# Liver microsomal proteome of the Göttingen minipig from late gestation to adulthood

Liver microsomes, the membrane fraction rich in endoplasmic reticulum, were prepared from Göttingen minipigs at seven ages. These were fetuses at gestational days 84–86 and 108 (about 75% and 95% of the 112–115 day gestation), piglets on postnatal days 1, 3, 7 and 28 (28 days is the usual weaning age), and adults. Microsomes hold most hepatic cytochrome P450 (CYP) enzymes, which carry out phase I oxidation of many drugs, so their developmental pattern matters for predicting drug exposure in young animals and children. Protein amounts were estimated against a spiked E. coli standard.

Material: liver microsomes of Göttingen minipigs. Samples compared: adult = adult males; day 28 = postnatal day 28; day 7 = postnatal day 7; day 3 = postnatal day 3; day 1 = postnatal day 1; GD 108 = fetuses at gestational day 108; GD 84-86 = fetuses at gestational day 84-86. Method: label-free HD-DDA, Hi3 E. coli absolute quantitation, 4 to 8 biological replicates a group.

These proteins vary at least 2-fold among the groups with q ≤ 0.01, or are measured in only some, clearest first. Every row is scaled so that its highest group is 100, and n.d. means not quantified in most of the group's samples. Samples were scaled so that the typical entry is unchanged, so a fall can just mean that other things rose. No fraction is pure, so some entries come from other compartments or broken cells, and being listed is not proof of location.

symbol	protein	adult	day 28	day 7	day 3	day 1	GD 108	GD 84-86
CYP4A21	Taurochenodeoxycholic 6 alpha-hydroxylase	100	32	11	6	4	5	3
FMO1	Flavin-containing monooxygenase 1	100	9	8	4	4	5	8
FTH1	Ferritin heavy chain	7	2	3	22	72	79	100
B5LX22	Cytochrome P450 CYP3A	100	26	9	9	7	4	6
CYP3A22	Cytochrome P450 subfamily IIIA polypeptide 22 isoform 1	100	42	21	12	10	7	4
FTL	Ferritin light chain	6	2	3	20	71	64	100
CYP3A46	Cytochrome P450	100	23	6	4	4	4	6
CYP2D25	Vitamin D(3) 25-hydroxylase	100	69	32	12	9	7	3
CYP2E1	Cytochrome P450 2E1	27	100	82	34	31	16	9
CYP2D6	Cytochrome P450 family 2 subfamily D polypeptide 6	100	66	22	16	6	3	7
Q29550	Liver carboxylesterase	100	53	18	14	13	16	19
MGST1	Microsomal glutathione S-transferase 1	100	24	17	12	6	9	10
COMT	Catechol O-methyltransferase	64	100	15	3	3	3	12
CYP2C49	Cytochrome P450 2C49	100	16	19	11	12	14	13
S100A12	Protein S100-A12	9	14	17	28	48	27	100
RPS14	Small ribosomal subunit protein uS11	1	1	2	16	20	27	100
ACY1	Aminoacylase-1	58	100	72	59	30	18	10
P01846	Ig lambda chain C region	25	10	31	58	100	5	4
CYP2C33	Cytochrome P450 2C33	100	66	78	70	28	11	14
MT-CO2	Cytochrome c oxidase subunit 2	100	29	38	21	23	20	11
CYB5R3	NADH-cytochrome b5 reductase 3	100	50	30	26	29	33	31
CYP2C34	Cytochrome P450 2C34	100	39	36	9	7	9	4
CAT	Catalase	73	100	46	27	24	34	12
MTTP	Microsomal triglyceride transfer protein large subunit	100	81	53	33	25	29	44
TF	Serotransferrin	41	98	100	82	28	25	18
ALB	Albumin	100	86	68	64	41	27	25
BHMT	Betaine--homocysteine S-methyltransferase 1	100	84	57	36	29	25	24
CCT3	T-complex protein 1 subunit gamma	8	11	23	71	79	48	100
SLC22A7	Solute carrier family 22 member 7	17	13	13	19	22	100	78
HBA	Hemoglobin subunit alpha	100	14	32	49	76	80	71
AZU1	Azurocidin	17	9	10	14	28	19	100
CYB5A	Cytochrome b5	100	46	38	33	23	29	22
CBR1	Carbonyl reductase [NADPH] 1	47	100	64	58	94	64	18
HBB	Hemoglobin subunit beta	100	17	34	44	73	86	59
VWF	von Willebrand factor	22	27	29	31	37	54	100
HADH	Hydroxyacyl-coenzyme A dehydrogenase, mitochondrial	82	100	70	42	52	20	12
AHSG	Alpha-2-HS-glycoprotein	24	36	34	34	47	100	64
POR	NADPH--cytochrome P450 reductase	100	100	98	72	33	29	28
CYP51A1	Cytochrome P450, family 51, subfamily A, polypeptide 1	100	4	4	10	10	11	29
SERPINA1	Alpha-1-antitrypsin	25	20	23	34	39	49	100
RPL27	Large ribosomal subunit protein eL27	21	26	32	43	56	47	100
HP	Haptoglobin	44	100	73	56	70	37	30
PRDX6	Peroxiredoxin-6	91	100	40	27	23	20	17
CYP2A19	Cytochorme P450 2A19	43	100	38	29	30	46	32
PF4	Platelet factor 4	29	24	25	16	20	50	100
RPL15	Large ribosomal subunit protein eL15	28	34	43	57	55	59	100
TFRC	Transferrin receptor protein 1	25	98	100	36	22	20	42
EPHX1	Epoxide hydrolase 1	100	53	37	33	33	49	54
ATP5PF	ATP synthase peripheral stalk subunit F6, mitochondrial	93	70	100	99	96	83	31
P51781	Glutathione S-transferase alpha M14	89	100	51	37	34	32	43
HMGB1	High mobility group protein B1	30	42	49	69	90	82	100
RPL3	Large ribosomal subunit protein uL3	31	35	41	49	56	53	100
Q28974	Cytochrome P450 2C33v3	38	70	87	100	30	11	10
ALDH2	Aldehyde dehydrogenase, mitochondrial	100	83	49	40	40	48	46
APOC3	Apolipoprotein C-III	88	83	100	98	90	69	28
APOA4	Apolipoprotein A-IV	18	30	33	63	82	74	100
ARG1	Arginase-1	100	49	55	42	40	30	25
RPL31	Large ribosomal subunit protein eL31	30	31	41	61	63	63	100
RPS18	Small ribosomal subunit protein uS13	31	40	51	63	63	58	100
PTBP1	Polypyrimidine tract-binding protein 1	27	34	38	56	56	53	100
COX5B	Cytochrome c oxidase subunit 5B, mitochondrial	79	69	100	84	88	86	30
HMGB2	High mobility group protein B2	25	34	41	59	52	68	100
FABP1	Fatty acid-binding protein, liver	100	85	82	49	42	39	27
RPL36A	Large ribosomal subunit protein eL42	32	41	49	51	62	50	100
STAT1	Signal transducer and activator of transcription 1	73	79	100	72	34	17	4
MMUT	Methylmalonyl-CoA mutase, mitochondrial	100	30	12	n.d.	2	16	n.d.
SRSF2	Serine/arginine-rich splicing factor 2	28	40	46	56	59	60	100
RPS3	Small ribosomal subunit protein uS3	34	45	61	70	79	74	100
MT-ATP8	ATP synthase F(0) complex subunit 8	38	32	49	100	60	25	14
VIL1	Villin-1	15	21	13	16	45	100	30
RPL29	Large ribosomal subunit protein eL29	31	28	43	71	76	82	100
HPRT1	Hypoxanthine-guanine phosphoribosyltransferase	100	95	54	38	45	46	47
C3	Complement C3	57	100	83	51	36	35	28
RPS13	Small ribosomal subunit protein uS15	41	53	74	79	80	78	100
SRSF1	Serine/arginine-rich splicing factor 1	40	50	57	58	67	68	100
RPS21	Small ribosomal subunit protein eS21	38	43	59	74	82	75	100
SOD1	Superoxide dismutase [Cu-Zn]	100	92	70	53	53	49	37
CYP1A2	Cytochrome P450	61	100	58	44	35	36	44
RPS16	Small ribosomal subunit protein uS9	35	36	50	71	59	71	100
TPI1	Triosephosphate isomerase	84	100	72	48	46	40	30
MAOB	Amine oxidase [flavin-containing] B	100	43	52	41	37	41	35
SLC25A6	ADP/ATP translocase 3	80	77	100	94	79	59	44
RPLP2	Large ribosomal subunit protein P2	33	41	58	63	66	60	100
PGRMC1	Membrane-associated progesterone receptor component 1	100	61	56	46	36	47	39
RPN2	Dolichyl-diphosphooligosaccharide--protein glycosyltransferase subunit 2	42	100	81	56	35	47	39
ATP5IF1	ATPase inhibitor, mitochondrial	33	24	25	54	83	100	34
PCCB	Propionyl-CoA carboxylase beta chain, mitochondrial	100	62	44	36	34	46	30
FBP1	Fructose-1,6-bisphosphatase 1	66	95	100	78	63	49	34
RACK1	Small ribosomal subunit protein RACK1	40	46	53	55	63	54	100
OTC	Ornithine transcarbamylase, mitochondrial	100	94	63	38	44	47	43
ATP5PO	ATP synthase peripheral stalk subunit OSCP, mitochondrial	100	77	100	92	78	77	47
HMGCS2	Hydroxymethylglutaryl-CoA synthase, mitochondrial	59	100	20	14	24	13	10
APOE	Apolipoprotein E	76	100	79	73	44	42	43
COX4I1	Cytochrome c oxidase subunit 4 isoform 1, mitochondrial	65	78	100	92	88	33	38
EIF4A3	Eukaryotic initiation factor 4A-III	43	68	77	87	84	100	89
ROCK2	Rho-associated protein kinase 2	40	28	39	62	84	100	83
MAN1A1	Mannosyl-oligosaccharide 1,2-alpha-mannosidase IA	32	48	76	80	46	83	100
LTF	Lactotransferrin	23	26	27	33	100	22	59
PGK2	Phosphoglycerate kinase 2	55	100	68	46	40	35	22
SDHA	Succinate dehydrogenase [ubiquinone] flavoprotein subunit, mitochondrial	100	78	88	70	64	74	43
RPL14	Large ribosomal subunit protein eL14	41	47	54	65	71	66	100
RPSA	Small ribosomal subunit protein uS2	50	48	59	79	85	78	100
SUCLG2	Succinate--CoA ligase [GDP-forming] subunit beta, mitochondrial	47	100	46	24	12	35	10
RPS19	Small ribosomal subunit protein eS19	49	46	63	82	81	87	100
CTSD	Cathepsin D	100	44	34	28	34	40	26
EPHX2	Bifunctional epoxide hydrolase 2	49	100	41	29	19	38	25
RPL35	Large ribosomal subunit protein uL29	37	59	74	94	89	76	100
HSPB1	Heat shock protein beta-1	78	96	51	67	91	100	44
ITGB1	Integrin beta-1	36	41	33	41	62	100	60
RPL10	Large ribosomal subunit protein uL16	35	47	63	86	100	91	100
RPL6	Large ribosomal subunit protein eL6	48	47	63	76	83	79	100
ATP1A2	Sodium/potassium-transporting ATPase subunit alpha-2	49	31	42	38	74	100	29
RPL11	Large ribosomal subunit protein uL5	38	47	63	63	73	66	100
TKFC	Triokinase/FMN cyclase	60	100	80	66	69	53	38
ANXA4	Annexin A4	74	43	43	42	57	100	67
MSN	Moesin	44	55	52	55	65	75	100
GNAQ	Guanine nucleotide-binding protein G(q) subunit alpha	19	24	25	36	52	100	71
FAAH	Fatty-acid amide hydrolase 1	96	100	71	41	29	50	23
P62802	Histone H4	43	43	32	52	61	57	100
RPS20	Small ribosomal subunit protein uS10	50	49	62	87	84	91	100
PHGDH	D-3-phosphoglycerate dehydrogenase	68	44	63	55	52	66	100
CMPK1	UMP-CMP kinase	97	100	97	76	60	46	42
VDAC2	Non-selective voltage-gated ion channel VDAC2	75	67	93	88	100	80	47
H1-6	Histone H1t	39	49	65	89	92	86	100
RPL7A	Large ribosomal subunit protein eL8	48	63	62	65	65	64	100
RPS9	Small ribosomal subunit protein uS4	45	49	62	66	63	58	100
GSN	Gelsolin	59	52	63	83	97	100	37
RPL18	Large ribosomal subunit protein eL18	51	48	58	69	66	60	100
LMNA	Prelamin-A/C	45	57	78	99	91	80	100
STAT3	Signal transducer and activator of transcription 3	54	47	47	47	68	58	100
SDHB	Succinate dehydrogenase [ubiquinone] iron-sulfur subunit, mitochondrial	84	83	100	79	71	74	44
EEF1G	Elongation factor 1-gamma	47	62	65	70	69	59	100
MYL9	Myosin regulatory light polypeptide 9	70	100	64	49	30	37	23
GOT1	Aspartate aminotransferase, cytoplasmic	100	54	61	54	62	46	34
FH	Fumarate hydratase, mitochondrial	85	75	76	100	88	43	33
ATP5MF	ATP synthase F(0) complex subunit f, mitochondrial	84	68	95	100	93	64	45
ANXA2	Annexin A2	92	53	49	71	92	100	63
GPI	Glucose-6-phosphate isomerase	46	100	73	66	50	42	50
CYCS	Cytochrome c	87	64	100	65	77	42	24
RPS17	Small ribosomal subunit protein eS17	44	44	71	100	85	78	100
RGN	Regucalcin	54	100	81	41	55	75	39
CTH	Cystathionine gamma-lyase	80	75	100	53	44	35	40
TPT1	Translationally-controlled tumor protein	57	62	70	91	100	59	47
VIM	Vimentin	63	57	39	54	41	100	100
COX6C	Cytochrome c oxidase subunit 6C	78	71	100	79	85	83	43
RPLP0	Large ribosomal subunit protein uL10	40	48	60	71	58	52	100
ANXA1	Annexin A1	36	47	53	63	67	79	100
DLD	Dihydrolipoyl dehydrogenase, mitochondrial	56	48	49	46	57	93	100
IYD	Iodotyrosine deiodinase 1	81	50	62	72	100	72	55
GSTP1	Glutathione S-transferase P	96	59	59	57	69	100	42
ACTA1	Actin, alpha skeletal muscle	84	91	69	80	100	94	44
VTN	Vitronectin	69	61	62	47	53	100	74
HADHA	Trifunctional enzyme subunit alpha, mitochondrial	65	67	95	100	97	69	47
RPL5	Large ribosomal subunit protein uL18	40	56	63	72	82	96	100
ATP1A1	Sodium/potassium-transporting ATPase subunit alpha-1	74	56	53	52	80	100	46
PGK1	Phosphoglycerate kinase 1	78	100	82	68	85	61	49
RPL23	Large ribosomal subunit protein uL14	45	53	80	100	89	60	99
FTCD	Formimidoyltransferase-cyclodeaminase	58	51	46	52	71	100	99
H3-3A	Histone H3.3	57	54	37	72	72	63	100
MYL6	Myosin light polypeptide 6	55	53	71	93	100	87	33
ENPP6	Glycerophosphocholine cholinephosphodiesterase ENPP6	38	59	38	31	53	100	76
RPS15	Small ribosomal subunit protein uS19	46	57	75	82	78	61	100
MDH2	Malate dehydrogenase, mitochondrial	61	93	100	73	78	65	47
RPS12	Small ribosomal subunit protein eS12	46	47	61	78	78	54	100
FGB	Fibrinogen beta chain	81	51	50	53	100	46	43
HEBP1	Heme-binding protein 1	100	75	79	61	55	64	38
P15175	Cathelin	75	48	48	58	78	51	100
ACTB	Actin, cytoplasmic 1	70	88	77	89	90	100	50
GDI2	Rab GDP dissociation inhibitor beta	74	93	100	92	80	57	47

Drug-metabolizing enzymes such as CYP3A22, CYP3A46, CYP2D25, CYP2C49, CYP4A21, FMO1 and MGST1 are highest in adults and low before birth. CYP2E1 and COMT instead peak at postnatal day 28, and ferritin chains, ribosomal proteins, CCT3 and the neutrophil protein S100A12 are highest in the earliest fetal liver, in line with fetal growth and hepatic blood formation. The Ig lambda constant region rises sharply after birth and peaks at day 1, consistent with uptake of colostral antibodies; the adult group comprises only males obtained from a separate source, and all samples carry some blood proteins.